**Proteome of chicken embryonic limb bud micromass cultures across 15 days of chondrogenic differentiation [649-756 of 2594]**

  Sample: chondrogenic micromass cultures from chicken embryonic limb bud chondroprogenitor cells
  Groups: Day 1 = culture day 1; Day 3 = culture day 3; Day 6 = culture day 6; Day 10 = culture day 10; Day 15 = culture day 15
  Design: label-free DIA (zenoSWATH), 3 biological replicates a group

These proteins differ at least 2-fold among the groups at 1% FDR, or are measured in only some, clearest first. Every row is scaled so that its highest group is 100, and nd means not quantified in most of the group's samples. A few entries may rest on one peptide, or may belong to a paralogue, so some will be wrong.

{"Symbol": "RBM15B", "Protein name": "Uncharacterized protein", "Day 1": 100, "Day 3": 58, "Day 6": 43, "Day 10": 44, "Day 15": 16}
{"Symbol": "THOC7", "Protein name": "THO complex subunit 7 homolog", "Day 1": 100, "Day 3": 33, "Day 6": 20, "Day 10": 36, "Day 15": 29}
{"Symbol": "APPL2", "Protein name": "Uncharacterized protein", "Day 1": 29, "Day 3": 33, "Day 6": 61, "Day 10": 74, "Day 15": 100}
{"Symbol": "MRPL17", "Protein name": "39S ribosomal protein L17, mitochondrial", "Day 1": 100, "Day 3": 69, "Day 6": 24, "Day 10": 65, "Day 15": 51}
{"Symbol": "E1BV10", "Protein name": "Chromosome alignment maintaining phosphoprotein 1", "Day 1": 100, "Day 3": 88, "Day 6": 68, "Day 10": 38, "Day 15": 22}
{"Symbol": "EFHD2", "Protein name": "Uncharacterized protein", "Day 1": 29, "Day 3": 49, "Day 6": 58, "Day 10": 77, "Day 15": 100}
{"Symbol": "ERGIC1", "Protein name": "Uncharacterized protein", "Day 1": 34, "Day 3": 49, "Day 6": 73, "Day 10": 97, "Day 15": 100}
{"Symbol": "GULP1", "Protein name": "PID domain-containing protein", "Day 1": 29, "Day 3": 62, "Day 6": 100, "Day 10": 72, "Day 15": 77}
{"Symbol": "LOC407092", "Protein name": "UBA domain-containing protein", "Day 1": 100, "Day 3": 31, "Day 6": 17, "Day 10": 43, "Day 15": 31}
{"Symbol": "LAMTOR1", "Protein name": "Late endosomal/lysosomal adaptor and MAPK and MTOR activator 1", "Day 1": 100, "Day 3": 30, "Day 6": 56, "Day 10": 41, "Day 15": 15}
{"Symbol": "RPS6KA5", "Protein name": "Ribosomal protein S6 kinase", "Day 1": 28, "Day 3": 64, "Day 6": 92, "Day 10": 100, "Day 15": 100}
{"Symbol": "CMAS", "Protein name": "N-acylneuraminate cytidylyltransferase", "Day 1": 27, "Day 3": 53, "Day 6": 73, "Day 10": 78, "Day 15": 100}
{"Symbol": "DNAJB4", "Protein name": "J domain-containing protein", "Day 1": 34, "Day 3": 32, "Day 6": 44, "Day 10": 68, "Day 15": 100}
{"Symbol": "A0A1D5PG73", "Protein name": "Uncharacterized protein", "Day 1": 25, "Day 3": 30, "Day 6": 62, "Day 10": 100, "Day 15": 77}
{"Symbol": "DCX", "Protein name": "Doublecortin", "Day 1": 100, "Day 3": 52, "Day 6": 31, "Day 10": 22, "Day 15": "nd"}
{"Symbol": "SEC23A", "Protein name": "Protein transport protein SEC23", "Day 1": 37, "Day 3": 62, "Day 6": 100, "Day 10": 93, "Day 15": 89}
{"Symbol": "RCJMB04_9n22", "Protein name": "UBC core domain-containing protein", "Day 1": 100, "Day 3": 23, "Day 6": 33, "Day 10": 29, "Day 15": 28}
{"Symbol": "A0A3Q2U6M6", "Protein name": "Creatine kinase", "Day 1": "nd", "Day 3": 59, "Day 6": 15, "Day 10": 100, "Day 15": "nd"}
{"Symbol": "PAWR", "Protein name": "Uncharacterized protein", "Day 1": 38, "Day 3": 18, "Day 6": "nd", "Day 10": 54, "Day 15": 100}
{"Symbol": "ARL6IP5", "Protein name": "PRA1 family protein", "Day 1": 31, "Day 3": 44, "Day 6": 48, "Day 10": 65, "Day 15": 100}
{"Symbol": "MAPK3", "Protein name": "Mitogen-activated protein kinase", "Day 1": 35, "Day 3": 61, "Day 6": 66, "Day 10": 78, "Day 15": 100}
{"Symbol": "RCJMB04_22k16", "Protein name": "Zinc finger and BTB domain containing 2", "Day 1": 100, "Day 3": 10, "Day 6": "nd", "Day 10": 35, "Day 15": "nd"}
{"Symbol": "NAT10", "Protein name": "RNA cytidine acetyltransferase", "Day 1": 100, "Day 3": 46, "Day 6": 34, "Day 10": 33, "Day 15": 38}
{"Symbol": "A0A1D5NXB5", "Protein name": "Zinc finger protein 462", "Day 1": 100, "Day 3": 40, "Day 6": 32, "Day 10": 23, "Day 15": "nd"}
{"Symbol": "SRI", "Protein name": "Uncharacterized protein", "Day 1": 26, "Day 3": 57, "Day 6": 42, "Day 10": 100, "Day 15": 70}
{"Symbol": "NFATC1", "Protein name": "RHD domain-containing protein", "Day 1": 27, "Day 3": 90, "Day 6": 100, "Day 10": 23, "Day 15": 18}
{"Symbol": "CCT2", "Protein name": "CCT-beta", "Day 1": 100, "Day 3": 41, "Day 6": 28, "Day 10": 36, "Day 15": 34}
{"Symbol": "TNNT3", "Protein name": "Troponin T, fast skeletal muscle isoforms", "Day 1": 17, "Day 3": 95, "Day 6": 32, "Day 10": 100, "Day 15": "nd"}
{"Symbol": "PGM2", "Protein name": "Uncharacterized protein", "Day 1": 37, "Day 3": 57, "Day 6": 73, "Day 10": 82, "Day 15": 100}
{"Symbol": "RFC2", "Protein name": "Replication factor C subunit 2", "Day 1": 100, "Day 3": 76, "Day 6": 40, "Day 10": 41, "Day 15": 25}
{"Symbol": "SNAPIN", "Protein name": "SNARE-associated protein Snapin", "Day 1": 63, "Day 3": 8, "Day 6": 59, "Day 10": 47, "Day 15": 100}
{"Symbol": "TERF2", "Protein name": "Telomeric repeat-binding factor 2", "Day 1": 100, "Day 3": 49, "Day 6": 29, "Day 10": 10, "Day 15": "nd"}
{"Symbol": "M9NCD4", "Protein name": "Tripartite motif-containing protein 28", "Day 1": 100, "Day 3": 12, "Day 6": "nd", "Day 10": "nd", "Day 15": "nd"}
{"Symbol": "STX12", "Protein name": "t-SNARE coiled-coil homology domain-containing protein", "Day 1": 100, "Day 3": 17, "Day 6": 18, "Day 10": 31, "Day 15": 55}
{"Symbol": "HNRNPA1", "Protein name": "Helix-destabilizing protein", "Day 1": 100, "Day 3": 90, "Day 6": 67, "Day 10": 43, "Day 15": 35}
{"Symbol": "LOC107050443", "Protein name": "Uncharacterized protein", "Day 1": 29, "Day 3": 51, "Day 6": 78, "Day 10": 76, "Day 15": 100}
{"Symbol": "RAB7A", "Protein name": "Uncharacterized protein", "Day 1": 37, "Day 3": 51, "Day 6": 60, "Day 10": 73, "Day 15": 100}
{"Symbol": "NFYC", "Protein name": "Histone domain-containing protein", "Day 1": 100, "Day 3": 12, "Day 6": "nd", "Day 10": "nd", "Day 15": "nd"}
{"Symbol": "SH3BGRL3", "Protein name": "SH3 domain-binding glutamic acid-rich-like protein", "Day 1": 31, "Day 3": 44, "Day 6": 52, "Day 10": 65, "Day 15": 100}
{"Symbol": "LMOD1", "Protein name": "WH2 domain-containing protein", "Day 1": 30, "Day 3": 46, "Day 6": 100, "Day 10": 67, "Day 15": 84}
{"Symbol": "SH3BGRL", "Protein name": "SH3 domain-binding glutamic acid-rich-like protein", "Day 1": 34, "Day 3": 91, "Day 6": 100, "Day 10": 91, "Day 15": 74}
{"Symbol": "ITGB5", "Protein name": "Integrin beta", "Day 1": 32, "Day 3": 52, "Day 6": 100, "Day 10": 88, "Day 15": 91}
{"Symbol": "CSGALNACT2", "Protein name": "Hexosyltransferase", "Day 1": 23, "Day 3": 70, "Day 6": 100, "Day 10": 100, "Day 15": 100}
{"Symbol": "LOC101749352", "Protein name": "Maestro heat like repeat family member 1", "Day 1": 58, "Day 3": 100, "Day 6": 95, "Day 10": 42, "Day 15": 31}
{"Symbol": "MB21D2", "Protein name": "Mab-21 domain-containing protein", "Day 1": 47, "Day 3": 30, "Day 6": 36, "Day 10": 85, "Day 15": 100}
{"Symbol": "CTDSPL2", "Protein name": "CTD small phosphatase-like protein 2", "Day 1": 100, "Day 3": 34, "Day 6": 22, "Day 10": 25, "Day 15": 15}
{"Symbol": "MRPS9", "Protein name": "Uncharacterized protein", "Day 1": 100, "Day 3": 45, "Day 6": 34, "Day 10": 47, "Day 15": 42}
{"Symbol": "MPHOSPH6", "Protein name": "Uncharacterized protein", "Day 1": 100, "Day 3": 20, "Day 6": 12, "Day 10": "nd", "Day 15": 39}
{"Symbol": "GIPC1", "Protein name": "PDZ domain-containing protein", "Day 1": 100, "Day 3": 21, "Day 6": 16, "Day 10": 18, "Day 15": 18}
{"Symbol": "DICER1", "Protein name": "Endoribonuclease Dicer", "Day 1": 85, "Day 3": 100, "Day 6": 47, "Day 10": 37, "Day 15": 29}
{"Symbol": "PPP1R8", "Protein name": "FHA domain-containing protein", "Day 1": 100, "Day 3": 37, "Day 6": 29, "Day 10": 33, "Day 15": 24}
{"Symbol": "FAM3C", "Protein name": "Protein FAM3C", "Day 1": 33, "Day 3": 58, "Day 6": 85, "Day 10": 100, "Day 15": 92}
{"Symbol": "ALDH7A1", "Protein name": "Aldehyde dehydrogenase (NAD(+))", "Day 1": 37, "Day 3": 68, "Day 6": 100, "Day 10": 75, "Day 15": 89}
{"Symbol": "CAP1", "Protein name": "Adenylyl cyclase-associated protein", "Day 1": 30, "Day 3": 63, "Day 6": 75, "Day 10": 75, "Day 15": 100}
{"Symbol": "SHOX", "Protein name": "", "Day 1": 100, "Day 3": 37, "Day 6": "nd", "Day 10": 31, "Day 15": 18}
{"Symbol": "DDX27", "Protein name": "RNA helicase", "Day 1": 100, "Day 3": 53, "Day 6": 30, "Day 10": 34, "Day 15": 45}
{"Symbol": "AKR1A1", "Protein name": "Alcohol dehydrogenase (NADP(+))", "Day 1": 33, "Day 3": 58, "Day 6": 85, "Day 10": 86, "Day 15": 100}
{"Symbol": "PHEX", "Protein name": "Uncharacterized protein", "Day 1": 20, "Day 3": 99, "Day 6": 100, "Day 10": 92, "Day 15": 29}
{"Symbol": "TOLLIP", "Protein name": "Toll-interacting protein", "Day 1": 32, "Day 3": 66, "Day 6": 80, "Day 10": 82, "Day 15": 100}
{"Symbol": "ACTN4", "Protein name": "Alpha-actinin-4", "Day 1": 35, "Day 3": 59, "Day 6": 78, "Day 10": 85, "Day 15": 100}
{"Symbol": "PCDH18", "Protein name": "Uncharacterized protein", "Day 1": 100, "Day 3": "nd", "Day 6": 13, "Day 10": 26, "Day 15": "nd"}
{"Symbol": "R4GH93", "Protein name": "Metastasin", "Day 1": 43, "Day 3": "nd", "Day 6": 25, "Day 10": 68, "Day 15": 100}
{"Symbol": "MRPL30", "Protein name": "39S ribosomal protein L30, mitochondrial", "Day 1": 100, "Day 3": 50, "Day 6": 21, "Day 10": 53, "Day 15": 47}
{"Symbol": "CRABP-I", "Protein name": "Cellular retinoic acid-binding protein 1", "Day 1": 35, "Day 3": 55, "Day 6": 100, "Day 10": 49, "Day 15": 36}
{"Symbol": "PODXL", "Protein name": "Podocalyxin", "Day 1": "nd", "Day 3": 19, "Day 6": "nd", "Day 10": 100, "Day 15": "nd"}
{"Symbol": "PCBD1", "Protein name": "4a-hydroxytetrahydrobiopterin dehydratase", "Day 1": 71, "Day 3": 100, "Day 6": 93, "Day 10": 59, "Day 15": 27}
{"Symbol": "LDB1", "Protein name": "LIM domain-binding protein 1", "Day 1": 85, "Day 3": 100, "Day 6": 46, "Day 10": 22, "Day 15": "nd"}
{"Symbol": "MTA1", "Protein name": "Uncharacterized protein", "Day 1": 100, "Day 3": 63, "Day 6": 28, "Day 10": 41, "Day 15": 26}
{"Symbol": "ERP44", "Protein name": "Thioredoxin domain-containing protein", "Day 1": 36, "Day 3": 57, "Day 6": 93, "Day 10": 99, "Day 15": 100}
{"Symbol": "PLCD1", "Protein name": "Phosphoinositide phospholipase C", "Day 1": 31, "Day 3": 42, "Day 6": 49, "Day 10": 64, "Day 15": 100}
{"Symbol": "ACBD3", "Protein name": "Uncharacterized protein", "Day 1": 31, "Day 3": 52, "Day 6": 69, "Day 10": 91, "Day 15": 100}
{"Symbol": "RAB19", "Protein name": "Uncharacterized protein", "Day 1": 24, "Day 3": 32, "Day 6": 43, "Day 10": 100, "Day 15": 94}
{"Symbol": "KHDRBS1", "Protein name": "KH domain-containing, RNA-binding, signal transduction-associated protein 1", "Day 1": 100, "Day 3": 44, "Day 6": 48, "Day 10": 43, "Day 15": 29}
{"Symbol": "KRT8", "Protein name": "IF rod domain-containing protein", "Day 1": 64, "Day 3": 38, "Day 6": 25, "Day 10": 100, "Day 15": 35}
{"Symbol": "LOC107056877", "Protein name": "AB hydrolase-1 domain-containing protein", "Day 1": 24, "Day 3": 32, "Day 6": 100, "Day 10": 29, "Day 15": 53}
{"Symbol": "DNAJC7", "Protein name": "Uncharacterized protein", "Day 1": 100, "Day 3": 56, "Day 6": 32, "Day 10": 43, "Day 15": 32}
{"Symbol": "FBXO44", "Protein name": "Uncharacterized protein", "Day 1": 30, "Day 3": 42, "Day 6": 59, "Day 10": 82, "Day 15": 100}
{"Symbol": "RCJMB04_2m11", "Protein name": "Helicase_PWI domain-containing protein", "Day 1": 100, "Day 3": 35, "Day 6": 29, "Day 10": 28, "Day 15": 30}
{"Symbol": "H2AFX", "Protein name": "Histone H2A", "Day 1": 100, "Day 3": 10, "Day 6": 12, "Day 10": 13, "Day 15": 5}
{"Symbol": "VAMP3", "Protein name": "V-SNARE coiled-coil homology domain-containing protein", "Day 1": 100, "Day 3": 34, "Day 6": 20, "Day 10": 38, "Day 15": 31}
{"Symbol": "ERLIN2", "Protein name": "PHB domain-containing protein", "Day 1": 38, "Day 3": 47, "Day 6": 66, "Day 10": 88, "Day 15": 100}
{"Symbol": "P22", "Protein name": "Calcium-binding protein", "Day 1": 53, "Day 3": 100, "Day 6": 79, "Day 10": 56, "Day 15": 35}
{"Symbol": "MRC2", "Protein name": "Uncharacterized protein", "Day 1": 32, "Day 3": 79, "Day 6": 100, "Day 10": 83, "Day 15": 45}
{"Symbol": "ATL1", "Protein name": "GB1/RHD3-type G domain-containing protein", "Day 1": 38, "Day 3": 55, "Day 6": 90, "Day 10": 88, "Day 15": 100}
{"Symbol": "KRT5", "Protein name": "Type II alpha-keratin IIC", "Day 1": 22, "Day 3": 27, "Day 6": 38, "Day 10": 63, "Day 15": 100}
{"Symbol": "MRPL34", "Protein name": "39S ribosomal protein L34, mitochondrial", "Day 1": 100, "Day 3": 82, "Day 6": 19, "Day 10": 51, "Day 15": 63}
{"Symbol": "PMVK", "Protein name": "Phosphomevalonate kinase", "Day 1": 35, "Day 3": 74, "Day 6": 74, "Day 10": 92, "Day 15": 100}
{"Symbol": "CTNNA1", "Protein name": "Uncharacterized protein", "Day 1": 100, "Day 3": 48, "Day 6": 36, "Day 10": 31, "Day 15": 34}
{"Symbol": "DDTL", "Protein name": "Uncharacterized protein", "Day 1": 34, "Day 3": 65, "Day 6": 82, "Day 10": 84, "Day 15": 100}
{"Symbol": "SLC1A4", "Protein name": "Uncharacterized protein", "Day 1": 27, "Day 3": 42, "Day 6": 59, "Day 10": 58, "Day 15": 100}
{"Symbol": "HMGCR", "Protein name": "3-hydroxy-3-methylglutaryl coenzyme A reductase", "Day 1": 100, "Day 3": 78, "Day 6": 21, "Day 10": 59, "Day 15": 35}
{"Symbol": "SRFBP1", "Protein name": "SRF-dependent transcription regulation-associated protein", "Day 1": 100, "Day 3": 32, "Day 6": "nd", "Day 10": 24, "Day 15": 18}
{"Symbol": "CPNE1", "Protein name": "Uncharacterized protein", "Day 1": 37, "Day 3": 82, "Day 6": 100, "Day 10": 87, "Day 15": 83}
{"Symbol": "PRMT4", "Protein name": "Coactivator-associated arginine methyltransferase 1", "Day 1": 88, "Day 3": 100, "Day 6": 69, "Day 10": 40, "Day 15": 35}
{"Symbol": "COL5A2", "Protein name": "Uncharacterized protein", "Day 1": 29, "Day 3": 63, "Day 6": 100, "Day 10": 48, "Day 15": 46}
{"Symbol": "BCAR3", "Protein name": "GCS light chain", "Day 1": 74, "Day 3": 38, "Day 6": 34, "Day 10": 67, "Day 15": 100}
{"Symbol": "RCJMB04_2p21", "Protein name": "Signal sequence receptor subunit alpha", "Day 1": 39, "Day 3": 56, "Day 6": 81, "Day 10": 93, "Day 15": 100}
{"Symbol": "ATP6V1E1", "Protein name": "Uncharacterized protein", "Day 1": 37, "Day 3": 47, "Day 6": 36, "Day 10": 62, "Day 15": 100}
{"Symbol": "LTBP1", "Protein name": "Uncharacterized protein", "Day 1": 100, "Day 3": 23, "Day 6": 37, "Day 10": 44, "Day 15": 35}
{"Symbol": "NIFK", "Protein name": "RRM domain-containing protein", "Day 1": 100, "Day 3": 52, "Day 6": 22, "Day 10": 37, "Day 15": 37}
{"Symbol": "RAB32", "Protein name": "Ras-related protein Rab", "Day 1": 26, "Day 3": 43, "Day 6": 57, "Day 10": 71, "Day 15": 100}
{"Symbol": "MTA2", "Protein name": "Uncharacterized protein", "Day 1": 100, "Day 3": 73, "Day 6": 48, "Day 10": 45, "Day 15": 29}
{"Symbol": "SLC16A1", "Protein name": "Monocarboxylate transporter 1", "Day 1": 33, "Day 3": 46, "Day 6": 55, "Day 10": 65, "Day 15": 100}
{"Symbol": "ERBIN", "Protein name": "PDZ domain-containing protein", "Day 1": 100, "Day 3": 32, "Day 6": "nd", "Day 10": 10, "Day 15": 9}
{"Symbol": "A0A1D5PJP2", "Protein name": "Uncharacterized protein", "Day 1": 30, "Day 3": 90, "Day 6": 100, "Day 10": 70, "Day 15": 59}
{"Symbol": "RRBP1", "Protein name": "Rib_recp_KP_reg domain-containing protein", "Day 1": 37, "Day 3": 26, "Day 6": 61, "Day 10": 91, "Day 15": 100}
{"Symbol": "GATAD2A", "Protein name": "GATA-type domain-containing protein", "Day 1": 100, "Day 3": 33, "Day 6": 29, "Day 10": 16, "Day 15": 15}
{"Symbol": "PAFAH1B2", "Protein name": "Platelet-activating factor acetylhydrolase IB subunit alpha2", "Day 1": 37, "Day 3": 68, "Day 6": 85, "Day 10": 77, "Day 15": 100}